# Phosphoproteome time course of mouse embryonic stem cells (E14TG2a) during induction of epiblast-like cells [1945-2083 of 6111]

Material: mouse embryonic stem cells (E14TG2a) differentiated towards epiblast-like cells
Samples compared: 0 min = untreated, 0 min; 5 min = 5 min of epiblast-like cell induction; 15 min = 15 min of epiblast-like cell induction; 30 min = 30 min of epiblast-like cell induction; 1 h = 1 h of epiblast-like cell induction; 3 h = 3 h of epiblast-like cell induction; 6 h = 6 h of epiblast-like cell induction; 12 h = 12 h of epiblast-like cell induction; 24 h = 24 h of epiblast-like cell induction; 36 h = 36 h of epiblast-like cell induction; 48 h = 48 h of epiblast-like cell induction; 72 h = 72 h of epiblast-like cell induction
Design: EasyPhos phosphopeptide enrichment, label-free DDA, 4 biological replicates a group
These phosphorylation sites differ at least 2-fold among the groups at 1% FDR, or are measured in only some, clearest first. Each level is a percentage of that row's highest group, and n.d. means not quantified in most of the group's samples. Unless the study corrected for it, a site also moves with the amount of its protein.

| gene | site | accession | name | 0 min | 5 min | 15 min | 30 min | 1 h | 3 h | 6 h | 12 h | 24 h | 36 h | 48 h | 72 h |
| --- | --- | --- | --- | --- | --- | --- | --- | --- | --- | --- | --- | --- | --- | --- | --- |
| Dmd | S3542 | P11531 | Dystrophin | 14 | 41 | 100 | 79 | 33 | 19 | 29 | 14 | 18 | 31 | 10 | 18 |
| Rgs12 | S879 | Q8CGE9 | Regulator of G-protein signaling 12 | n.d. | n.d. | n.d. | n.d. | n.d. | n.d. | n.d. | 25 | 56 | 100 | 82 | 83 |
| Dst | S7186 | Q91ZU6 | Dystonin | 100 | 66 | 53 | 33 | 40 | 47 | 52 | 54 | 40 | 27 | 15 | 16 |
| Ptpn13 | S1021 | Q64512 | Tyrosine-protein phosphatase non-receptor type 13 | n.d. | n.d. | n.d. | n.d. | n.d. | n.d. | n.d. | n.d. | 15 | 33 | 92 | 100 |
| Akap12 | S1292 | Q9WTQ5 | A-kinase anchor protein 12 | 19 | 37 | 38 | 43 | 47 | 42 | 50 | 57 | 76 | 88 | 100 | 91 |
| Gpatch4 | T138 | Q3TFK5 | G patch domain-containing protein 4 | 58 | 36 | 37 | 17 | 12 | 27 | 27 | 36 | 42 | 39 | 88 | 100 |
| Dact3 | S409 | Q0PHV7 | Dapper homolog 3 | 30 | 15 | 13 | 11 | 9 | 11 | 10 | 11 | 18 | 27 | 34 | 100 |
| Dmtn | S87 | Q9WV69 | Dematin | 21 | 57 | 75 | 100 | 100 | 74 | 78 | 90 | 76 | 46 | 34 | 15 |
| Fzr1 | S146 | Q9R1K5 | Fizzy-related protein homolog | 37 | 10 | 25 | n.d. | 37 | 66 | 82 | 100 | 92 | 44 | 45 | 23 |
| Sacs | T4263 and/or S4266 | Q9JLC8 | Sacsin | n.d. | 100 | 76 | 70 | 53 | 7 | n.d. | n.d. | n.d. | n.d. | n.d. | n.d. |
| Ccdc6 | T373 | D3YZP9 | Coiled-coil domain-containing protein 6 | n.d. | n.d. | n.d. | 20 | 46 | 53 | 42 | 24 | 54 | 100 | 40 | 13 |
| Tom1 | S180 | O88746 | Target of Myb1 membrane trafficking protein | n.d. | 67 | 100 | n.d. | n.d. | 32 | n.d. | 11 | n.d. | 34 | 41 | n.d. |
| Znf609 | S577 | Q8BZ47 | Zinc finger protein 609 | 62 | 41 | 36 | 35 | 34 | 38 | 46 | 51 | 67 | 84 | 96 | 100 |
| Edc4 | S849 | Q3UJB9 | Enhancer of mRNA-decapping protein 4 | 91 | 77 | 42 | 37 | 53 | 59 | 71 | 86 | 100 | 78 | 35 | 21 |
| Rbmxl2 | S234 | Q9DAE2 |  | 88 | 83 | 87 | 75 | 78 | 84 | 100 | 95 | 99 | 99 | 76 | 36 |
| Cdca8 | S164 | Q8BHX3 | Borealin | 18 | 25 | 27 | 19 | 22 | 43 | 72 | 73 | 60 | 100 | 54 | 39 |
| Myo18a | S101 | Q9JMH9 | Unconventional myosin-XVIIIa | 27 | 22 | 16 | 26 | 42 | 72 | 100 | 100 | 50 | 29 | 29 | 35 |
| Tex2 | S161 | Q6ZPJ0 | Testis-expressed protein 2 | 32 | 57 | 48 | 70 | 74 | 64 | 51 | 83 | 100 | 76 | 65 | 28 |
| Cenpc | S619 | P49452 | Centromere protein C | n.d. | 10 | 18 | n.d. | n.d. | 31 | 16 | 35 | 42 | 100 | 43 | 9 |
| Akap12 | S892 | Q9WTQ5 | A-kinase anchor protein 12 | 14 | 25 | 16 | 33 | 70 | 100 | 53 | 43 | 38 | 20 | 31 | 38 |
| Kdm5a | S223 | Q3UXZ9 | Lysine-specific demethylase 5A | 50 | 100 | 95 | 56 | 65 | 36 | 18 | 13 | 13 | 58 | 34 | 21 |
| Gigyf1 | S24 | Q99MR1 | GRB10-interacting GYF protein 1 | 37 | 100 | 89 | 58 | 40 | 22 | 19 | 17 | 22 | 24 | 14 | n.d. |
| Nifk | S253 | Q91VE6 | MKI67 FHA domain-interacting nucleolar phosphoprotein | 8 | 17 | 25 | 24 | 20 | 55 | 87 | 58 | 69 | 97 | 82 | 100 |
| Tjap1 | S537 | Q9DCD5 | Tight junction-associated protein 1 | 89 | 95 | 100 | 67 | 56 | 36 | 24 | 21 | 23 | 45 | 33 | 44 |
| Styxl2 | S39 | Q148W8 | Serine/threonine/tyrosine-interacting-like protein 2 | n.d. | n.d. | n.d. | 26 | 26 | 46 | 42 | 100 | 55 | 62 | n.d. | n.d. |
| Med1 | S774 | Q925J9 | Mediator of RNA polymerase II transcription subunit 1 | 100 | 12 | 19 | 14 | 22 | 68 | 51 | 59 | 35 | 22 | 30 | 66 |
| Mdc1 | S939 | Q5PSV9 | Mediator of DNA damage checkpoint protein 1 | n.d. | 20 | 34 | 8 | n.d. | 59 | 58 | 35 | 44 | 45 | 70 | 100 |
| Tbc1d15 | S662 | Q9CXF4 | TBC1 domain family member 15 | 37 | 64 | 77 | 100 | 93 | 42 | 44 | 33 | 51 | 73 | 52 | 47 |
| Vcl | S346 | Q64727 | Vinculin | n.d. | n.d. | n.d. | n.d. | n.d. | n.d. | n.d. | n.d. | 16 | 10 | 45 | 100 |
| Rims2 | S1251 | Q9EQZ7 | Regulating synaptic membrane exocytosis protein 2 | 36 | n.d. | 23 | 31 | 34 | 33 | 39 | 53 | 69 | 100 | 78 | 60 |
| Tpr | T2205 | F6ZDS4 | Nucleoprotein TPR | 24 | 82 | 67 | 100 | 61 | 14 | n.d. | n.d. | n.d. | n.d. | n.d. | n.d. |
| Znf655 | S28 | Q9CZP3 | Zinc finger protein 655 | 89 | 84 | 100 | 72 | 64 | 34 | 33 | 23 | 30 | 36 | 28 | 36 |
| Sipa1l3 | S94 | G3X9J0 | Signal-induced proliferation-associated 1-like protein 3 | 62 | 42 | 32 | 27 | 30 | 54 | 47 | 50 | 88 | 88 | 74 | 100 |
| Wnk3 | S1553 | Q80XP9 | Serine/threonine-protein kinase WNK3 | 33 | 72 | 61 | 71 | 69 | 48 | 37 | 57 | 84 | 100 | 60 | 38 |
| Cbx5 | S14 | Q61686 | Chromobox protein homolog 5 | 16 | 20 | n.d. | 20 | 24 | 27 | 27 | 37 | 35 | 48 | 100 | 97 |
| Lin28a | S200 | Q8K3Y3 | Protein lin-28 homolog A | 20 | 59 | 52 | 68 | 69 | 25 | 25 | 27 | 39 | 65 | 100 | 99 |
| Kdm2b | S887 | Q6P1G2 | Lysine-specific demethylase 2B | 39 | 47 | 34 | 44 | 37 | 33 | 28 | 78 | 100 | 69 | 43 | 7 |
| Ssx2ip | S537 and/or S541 | Q8VC66 | Afadin- and alpha-actinin-binding protein | n.d. | 19 | n.d. | 25 | 47 | n.d. | 49 | n.d. | 91 | 100 | 81 | 54 |
| Rnf168 | S469 | Q80XJ2 | E3 ubiquitin-protein ligase RNF168 | 47 | 32 | n.d. | n.d. | 23 | 24 | n.d. | 66 | 100 | 83 | 80 | 42 |
| Cald1 | S248 | Q8VCQ8 | Caldesmon 1 | 100 | 59 | 45 | 42 | 50 | 62 | 78 | 93 | 81 | 45 | 20 | 30 |
| Tjap1 | S442 | Q9DCD5 | Tight junction-associated protein 1 | 78 | 80 | 77 | 74 | 100 | 64 | 68 | 46 | 78 | 66 | 39 | 27 |
| Srgap2 | S994 | Q91Z67 | SLIT-ROBO Rho GTPase-activating protein 2 | 15 | 39 | 64 | 44 | 100 | 61 | 43 | 10 | 12 | 11 | 5 | 60 |
| Zzef1 | S1475 | Q5SSH7 | Zinc finger ZZ-type and EF-hand domain-containing protein 1 | 50 | 79 | 54 | 67 | 100 | 39 | n.d. | n.d. | 47 | 37 | 12 | n.d. |
| Foxk1 | S402 | P42128 | Forkhead box protein K1 | 30 | 23 | 26 | 33 | 22 | 14 | 28 | 28 | 24 | 16 | 54 | 100 |
| Dennd2b | S519 | Q924W7 | DENN domain-containing protein 2B | 100 | 9 | 16 | 10 | 14 | 10 | 17 | 30 | 32 | 22 | n.d. | n.d. |
| Brpf3 | S437 | B2KF05 | Bromodomain and PHD finger-containing protein 3 | 77 | 64 | 75 | 96 | 100 | 85 | 85 | 54 | 32 | 29 | 21 | n.d. |
| Dlgap5 | T617 | Q8K4R9 | Disks large-associated protein 5 | 31 | 55 | 66 | 22 | 46 | 68 | 100 | 63 | 92 | 96 | 49 | 57 |
| Ppp1r7 | S12 | Q3UM45 | Protein phosphatase 1 regulatory subunit 7 | 19 | 30 | 30 | 33 | 17 | 20 | 26 | 40 | 28 | 39 | 100 | 59 |
| Zic5 | S541 | Q7TQ40 | Zinc finger protein ZIC 5 | 37 | 29 | 33 | 38 | 50 | 25 | 23 | 29 | 49 | 55 | 72 | 100 |
| Ndel1 | S194 and/or S198 | Q9ERR1 | Nuclear distribution protein nudE-like 1 | 20 | 42 | n.d. | 65 | 80 | 100 | 79 | n.d. | n.d. | 49 | 51 | 72 |
| Map1b | S1255 | P14873 | Microtubule-associated protein 1B | 48 | 44 | 35 | 47 | 38 | 36 | 38 | 33 | 34 | 66 | 100 | 84 |
| Kdm3b | S745 | Q6ZPY7 | Lysine-specific demethylase 3B | 48 | 100 | 95 | 94 | 91 | 73 | 60 | 50 | 37 | 25 | 37 | 28 |
| Slc12a7 | S38 | Q9WVL3 | Solute carrier family 12 member 7 | 31 | 70 | 74 | 100 | 75 | 36 | 33 | 17 | 20 | 12 | 9 | 9 |
| Nup214 | S639 | Q80U93 | Nuclear pore complex protein Nup214 | 21 | n.d. | 28 | n.d. | n.d. | 44 | 57 | 46 | 89 | 100 | 51 | 50 |
| Phf11 | S326 | A6H5X4 | PHD finger protein 11 | 100 | 95 | 89 | 97 | 95 | 85 | 75 | 61 | 57 | 49 | 36 | 7 |
| Kif1a | S416 | P33173 | Kinesin-like protein KIF1A | n.d. | n.d. | n.d. | n.d. | n.d. | n.d. | n.d. | n.d. | n.d. | n.d. | 9 | 100 |
| Arvcf | S345 | P98203 | Splicing regulator ARVCF | 45 | 66 | 85 | 100 | 78 | 52 | 39 | 47 | 65 | 30 | 28 | 20 |
| 1700013H16Rik | S165 | Q9DAC5 | RIKEN cDNA 1700013H16 gene | n.d. | 100 | 89 | 44 | 21 | 17 | n.d. | n.d. | 28 | 42 | 31 | n.d. |
| Ccp110 | S398 | Q7TSH4 | Centriolar coiled-coil protein of 110 kDa | 100 | 76 | 54 | 24 | 18 | 11 | 12 | 19 | 23 | 17 | 25 | 13 |
| Klc3 | S506 | Q91W40 | Kinesin light chain 3 | n.d. | n.d. | n.d. | 43 | 38 | 37 | 27 | n.d. | 19 | 31 | 52 | 100 |
| Ahctf1 | S1218 | Q8CJF7 | Protein ELYS | 27 | 100 | 85 | 79 | 59 | 34 | 20 | 25 | 27 | 40 | 31 | 31 |
| Dmd | S3616 | P11531 | Dystrophin | 100 | 94 | 93 | 63 | 58 | 43 | 42 | 23 | 30 | 35 | 25 | 32 |
| Strip1 | S59 | Q8C079 | Striatin-interacting protein 1 | n.d. | 88 | 96 | 100 | 95 | 68 | 50 | 41 | 39 | 58 | 41 | 26 |
| Sik3 | S591 | Q6P4S6 | Serine/threonine-protein kinase SIK3 | 31 | 23 | 33 | 30 | 26 | 34 | 36 | 70 | 41 | 54 | 70 | 100 |
| Pikfyve | S23 | Q9Z1T6 | 1-phosphatidylinositol 3-phosphate 5-kinase | 35 | 85 | 100 | 91 | 92 | 65 | 38 | 32 | 31 | 56 | 38 | 27 |
| Rnf169 | S358 and/or S361 | E9Q7F2 | E3 ubiquitin-protein ligase RNF169 | 92 | 66 | 63 | 55 | 61 | 100 | 81 | 44 | 30 | 30 | 41 | 58 |
| Ssbp4 | S320 | Q3U4B1 | Single stranded DNA binding protein 4 | 79 | 100 | 97 | 85 | 75 | 79 | 63 | 66 | 67 | 60 | 27 | 28 |
| Foxn3 | S319 | Q499D0 | Forkhead box protein N3 | 36 | 34 | 30 | 31 | 30 | 36 | 21 | 26 | 56 | 94 | 87 | 100 |
| Ndrg1 | S330 | Q62433 | Protein NDRG1 | 86 | 100 | 61 | 57 | 35 | 20 | 36 | 38 | 33 | 32 | 29 | 10 |
| Prrc2b | S1003 | Q7TPM1 | Protein PRRC2B | 28 | 49 | 43 | 47 | 70 | 74 | 100 | 68 | 34 | 22 | 17 | 25 |
| Tp53bp1 | S763 | P70399 | TP53-binding protein 1 | 34 | 38 | 37 | 37 | 26 | 25 | 34 | 21 | 55 | 100 | 62 | 79 |
| Nusap1 | T323 | Q9ERH4 | Nucleolar and spindle-associated protein 1 | 36 | 45 | 50 | 15 | 35 | 63 | 100 | 37 | 82 | 57 | 45 | 72 |
| Ehbp1 | S438 | Q69ZW3 | EH domain-binding protein 1 | n.d. | 30 | 35 | 36 | 79 | 70 | 69 | 68 | 100 | 50 | 19 | 25 |
| Tsc2 | S1805 and/or S1806 | Q61037 | Tuberin | n.d. | 68 | 86 | 85 | 100 | 29 | n.d. | 10 | n.d. | 19 | n.d. | n.d. |
| Smc1a | S360 | Q9CU62 | Structural maintenance of chromosomes protein 1A | n.d. | 8 | 11 | 17 | n.d. | 15 | 15 | 22 | 13 | 15 | 100 | 19 |
| Myo9b | S1325 | Q9QY06 | Unconventional myosin-IXb | 86 | 100 | 96 | 58 | 52 | 33 | 40 | 25 | 54 | 46 | 28 | 27 |
| Bcl7b | S112 | Q921K9 | B-cell CLL/lymphoma 7 protein family member B | 87 | 68 | 74 | 67 | 66 | 64 | 58 | 97 | 93 | 100 | 61 | 30 |
| Atg2b | S1741 | Q80XK6 | Autophagy-related protein 2 homolog B | 33 | 78 | 94 | 95 | 100 | 81 | 60 | 53 | 59 | 95 | 72 | 70 |
| Ankrd11 | S1623 | E9Q4F7 | Ankyrin repeat domain-containing protein 11 | n.d. | 75 | 100 | 87 | 34 | n.d. | n.d. | n.d. | n.d. | 23 | n.d. | n.d. |
| Ajuba | S272 | Q91XC0 | LIM domain-containing protein ajuba | 16 | 33 | 25 | 57 | 47 | 43 | 39 | 81 | 100 | 96 | 63 | 87 |
| Acss2 | S267 | Q9QXG4 | Acetyl-coenzyme A synthetase, cytoplasmic | 100 | 88 | 65 | 75 | 62 | 66 | 78 | 97 | 90 | 65 | 43 | 19 |
| Gli3 | S664 | Q61602 | Transcriptional activator GLI3 | 23 | 25 | 22 | 22 | 24 | 30 | 29 | 38 | 44 | 57 | 60 | 100 |
| Pgm1 | S117 | Q9D0F9 | Phosphoglucomutase-1 | 100 | 95 | 62 | 39 | 40 | 55 | 42 | 23 | 20 | 19 | 33 | 57 |
| Add1 | S586 | Q9QYC0 | Alpha-adducin | 32 | n.d. | n.d. | n.d. | n.d. | 14 | 42 | 100 | n.d. | 12 | 5 | n.d. |
| Irs2 | S907 | P81122 | Insulin receptor substrate 2 | n.d. | n.d. | n.d. | n.d. | n.d. | 27 | 22 | 19 | n.d. | 17 | n.d. | 100 |
| Clasp1 | S1220 | Q80TV8 | CLIP-associating protein 1 | 14 | 10 | 9 | n.d. | 11 | 12 | 12 | 11 | 10 | 31 | 7 | 100 |
| Rreb1 | S161 | Q3UH06 | Ras-responsive element-binding protein 1 | 92 | 88 | 100 | 86 | 77 | 69 | 62 | 71 | 76 | 43 | 32 | 37 |
| Sptbn1 | S2339 | Q62261 | Spectrin beta chain, non-erythrocytic 1 | 100 | 34 | 40 | 6 | 32 | 19 | 52 | 6 | 72 | 45 | 6 | 21 |
| Fcho2 | S507 | Q3UQN2 | F-BAR domain only protein 2 | 100 | 77 | 68 | 71 | 73 | 70 | 65 | 47 | 31 | 55 | 20 | 9 |
| Mki67 | S1836 | E9PVX6 | Proliferation marker protein Ki-67 | 16 | 40 | 46 | 21 | 29 | 45 | 67 | 39 | 56 | 100 | 55 | 71 |
| Ticrr | S1167 | Q8BQ33 | Treslin | 100 | 82 | 56 | 60 | 79 | 86 | 34 | 80 | 39 | 35 | 13 | 19 |
| Cobll1 | S546 | Q3UMF0 | Cordon-bleu protein-like 1 | 29 | 28 | 24 | 36 | 31 | 23 | 24 | 30 | 30 | 46 | 74 | 100 |
| Sbno1 | S687 | Q689Z5 | Protein strawberry notch homolog 1 | 18 | 13 | 13 | 6 | 34 | 19 | 38 | 37 | 50 | 20 | 36 | 100 |
| Map1b | S1307 | P14873 | Microtubule-associated protein 1B | 32 | 34 | 32 | 27 | 23 | 31 | 43 | 50 | 53 | 57 | 90 | 100 |
| Akap12 | S890 | Q9WTQ5 | A-kinase anchor protein 12 | 9 | 21 | 37 | 51 | 88 | 100 | 69 | 12 | 23 | n.d. | 22 | n.d. |
| Snx2 | T101 | Q9CWK8 | Sorting nexin-2 | 31 | 100 | 92 | 71 | 81 | 49 | 46 | 31 | 47 | 40 | 21 | 30 |
| Zzef1 | S1464 | Q5SSH7 | Zinc finger ZZ-type and EF-hand domain-containing protein 1 | 69 | 100 | 67 | 67 | 74 | 49 | 26 | 41 | 29 | 48 | 21 | n.d. |
| Pxn | S137 | Q8VI36 | Paxillin | n.d. | 31 | n.d. | 37 | 100 | 100 | 43 | 43 | 47 | 58 | 56 | 14 |
| Rpl27a | S68 | P14115 | Large ribosomal subunit protein uL15 | 40 | 21 | 26 | 32 | 45 | 44 | 50 | 76 | 76 | 98 | 99 | 100 |
| Ttk | S342 | P35761 | Dual specificity protein kinase TTK | 46 | 44 | 49 | 21 | 27 | 42 | 72 | 49 | 77 | 100 | 81 | 70 |
| Hdgfl2 | S659 | Q3UMU9 | Hepatoma-derived growth factor-related protein 2 | 15 | 86 | 100 | 79 | 97 | 78 | 69 | 68 | 52 | 54 | 43 | 36 |
| Tns3 | S370 | Q5SSZ5 | Tensin-3 | 21 | 58 | 83 | 100 | 94 | 31 | 14 | 46 | 42 | 88 | 26 | 4 |
| Smarcc1 | S572 | P97496 | SWI/SNF complex subunit SMARCC1 | 30 | 64 | 66 | 62 | 74 | 56 | 56 | 47 | 54 | 76 | 83 | 100 |
| Eif4ebp1 | S5 | Q60876 | Eukaryotic translation initiation factor 4E-binding protein 1 | n.d. | 15 | 5 | n.d. | 47 | 94 | 56 | 48 | 37 | 100 | n.d. | n.d. |
| Tdrd3 | S627 | Q91W18 | Tudor domain-containing protein 3 | 40 | 27 | 30 | 19 | 31 | 46 | 67 | 100 | 68 | 72 | 33 | 33 |
| Mdc1 | S1443 | Q5PSV9 | Mediator of DNA damage checkpoint protein 1 | 44 | 52 | 45 | 47 | 35 | 36 | 40 | 53 | 75 | 100 | 100 | 96 |
| Ccm2 | S402 and/or T408 | Q8K2Y9 | Cerebral cavernous malformations protein 2 homolog | 70 | 100 | 85 | 63 | 40 | n.d. | n.d. | n.d. | n.d. | 16 | n.d. | n.d. |
| Aebp2 | S24 | Q9Z248 | Zinc finger protein AEBP2 | 26 | 35 | 33 | 55 | 51 | 56 | 54 | 83 | 82 | 100 | 61 | 44 |
| Phf21a | S456 | Q6ZPK0 | PHD finger protein 21A | 27 | 26 | 29 | 25 | 36 | 35 | 7 | 29 | 65 | 73 | 100 | 42 |
| Mast3 | S914 | Q3U214 | Microtubule-associated serine/threonine-protein kinase 3 | 65 | 92 | 100 | 78 | n.d. | n.d. | 6 | n.d. | n.d. | n.d. | n.d. | n.d. |
| Zc3hc1 | S358 | Q80YV2 | Zinc finger C3HC-type protein 1 | 21 | 21 | 20 | 25 | 32 | 43 | 55 | 50 | 55 | 77 | 100 | 54 |
| Mapt | T695 | P10637 | Microtubule-associated protein | 28 | 72 | 67 | 100 | 66 | 56 | 57 | 45 | 40 | 15 | 11 | n.d. |
| Midn | S215 | Q3TPJ7 | Midnolin | n.d. | 11 | 52 | 51 | 100 | 47 | 15 | 13 | 19 | 20 | n.d. | 9 |
| Larp4 | S69 | Q8BWW4 | La-related protein 4 | 42 | 69 | 96 | 99 | 100 | 61 | 50 | 30 | 58 | 82 | 45 | 52 |
| Nup98 | S1027 | Q6PFD9 | Nuclear pore complex protein Nup98-Nup96 | 47 | 88 | 100 | 82 | 78 | 58 | 48 | 37 | 38 | 46 | 52 | 54 |
| Slc16a1 | S230 | P53986 | Monocarboxylate transporter 1 | n.d. | 35 | 40 | 36 | 37 | 28 | 30 | 36 | 46 | 54 | 89 | 100 |
| Hjurp | S611 | Q6PG16 | Holliday junction recognition protein | n.d. | 26 | 25 | 22 | 25 | 37 | 73 | 61 | 75 | 100 | 67 | 86 |
| Acly | S455 | Q91V92 | ATP-citrate synthase | 61 | 99 | 100 | 90 | 82 | 70 | 51 | 55 | 44 | 42 | 48 | 32 |
| Plekhg3 | S1134 | Q4VAC9 | Pleckstrin homology domain-containing family G member 3 | n.d. | 60 | 65 | 74 | 100 | 82 | 58 | 24 | 28 | 32 | 22 | 17 |
| Arhgef7 | S164 | Q9ES28 | Rho guanine nucleotide exchange factor 7 | 26 | 26 | 23 | 100 | 90 | 68 | 49 | 48 | 36 | 22 | 41 | 79 |
| Nhsl3 | S823 | A2A7S8 | NHS-like protein 3 | 75 | 68 | 85 | 27 | 52 | 59 | 100 | 42 | 68 | 51 | 40 | 34 |
| Dtl | T701 | Q3TLR7 | Denticleless protein homolog | 15 | 16 | n.d. | n.d. | n.d. | 17 | 22 | 39 | 34 | 100 | 38 | 22 |
| Srrm2 | S1537 | Q8BTI8 | Serine/arginine repetitive matrix protein 2 | 32 | 11 | 15 | 20 | 23 | 35 | 57 | 100 | 48 | 37 | 85 | 51 |
| Arvcf | T267 | P98203 | Splicing regulator ARVCF | 31 | n.d. | 21 | n.d. | 50 | 58 | 54 | 100 | 96 | 40 | 28 | 39 |
| Rictor | S1283 | Q6QI06 | Rapamycin-insensitive companion of mTOR | 100 | 65 | 36 | 30 | 21 | 20 | 11 | n.d. | n.d. | n.d. | n.d. | n.d. |
| Cmtr1 | S52 | Q9DBC3 | Cap-specific mRNA (nucleoside-2'-O-)-methyltransferase 1 | 56 | 51 | 35 | 23 | 29 | 42 | 34 | 54 | 40 | 73 | 92 | 100 |
| Lmna | S407 | P48678 | Prelamin-A/C | 90 | 58 | 73 | 12 | 41 | 73 | 78 | 100 | 60 | 56 | 37 | 9 |
| Cdc42ep4 | S116 | Q9JM96 | Cdc42 effector protein 4 | 31 | 23 | 19 | 27 | 22 | 41 | 64 | 100 | 51 | 29 | 34 | 23 |
| Phf10 | S21 | Q9D8M7 | PHD finger protein 10 | 20 | 16 | 15 | 29 | 26 | 23 | 17 | 26 | 22 | 27 | 43 | 100 |
| Skt | S313 | A2AQ25 | Sickle tail protein | 25 | 62 | 59 | 54 | 79 | 56 | 51 | 72 | 100 | 83 | 56 | 36 |
| Gli3 | S445 | Q61602 | Transcriptional activator GLI3 | 26 | 18 | 26 | 19 | 24 | n.d. | n.d. | 12 | n.d. | 34 | n.d. | 100 |
| Aplf | S131 | Q9D842 | Aprataxin and PNK-like factor | 94 | 86 | 91 | 92 | 100 | 72 | 65 | 61 | 61 | 48 | 45 | 39 |
| Hdac6 | S59 | Q9Z2V5 | Protein deacetylase HDAC6 | n.d. | 63 | 85 | 100 | 47 | n.d. | n.d. | n.d. | 15 | 27 | n.d. | n.d. |
| Sash3 | T318 | Q8K352 | SAM and SH3 domain-containing protein 3 | 94 | 100 | 80 | 83 | 73 | 77 | 85 | 51 | 33 | 19 | n.d. | n.d. |
| Irf2bp1 | S66 | Q8R3Y8 | Interferon regulatory factor 2-binding protein 1 | 50 | 98 | 100 | 82 | 54 | 44 | 44 | 39 | 38 | 49 | 45 | 59 |
| Magi1 | T1345 | Q6RHR9 | Membrane-associated guanylate kinase, WW and PDZ domain-containing protein 1 | n.d. | n.d. | n.d. | n.d. | n.d. | 25 | 40 | 50 | 50 | 47 | 59 | 100 |
| Lsr | S307 | Q99KG5 | Lipolysis-stimulated lipoprotein receptor | n.d. | n.d. | n.d. | n.d. | n.d. | n.d. | n.d. | n.d. | n.d. | 10 | 56 | 100 |
| Yap1 | T104 | P46938 | Transcriptional coactivator YAP1 | 100 | 99 | 77 | 70 | 35 | 33 | 58 | 58 | 53 | 55 | 44 | 32 |
| Sh3bp4 | S278 | Q921I6 | SH3 domain-binding protein 4 | 48 | 27 | 14 | n.d. | 20 | 12 | n.d. | 100 | 93 | 72 | 48 | 47 |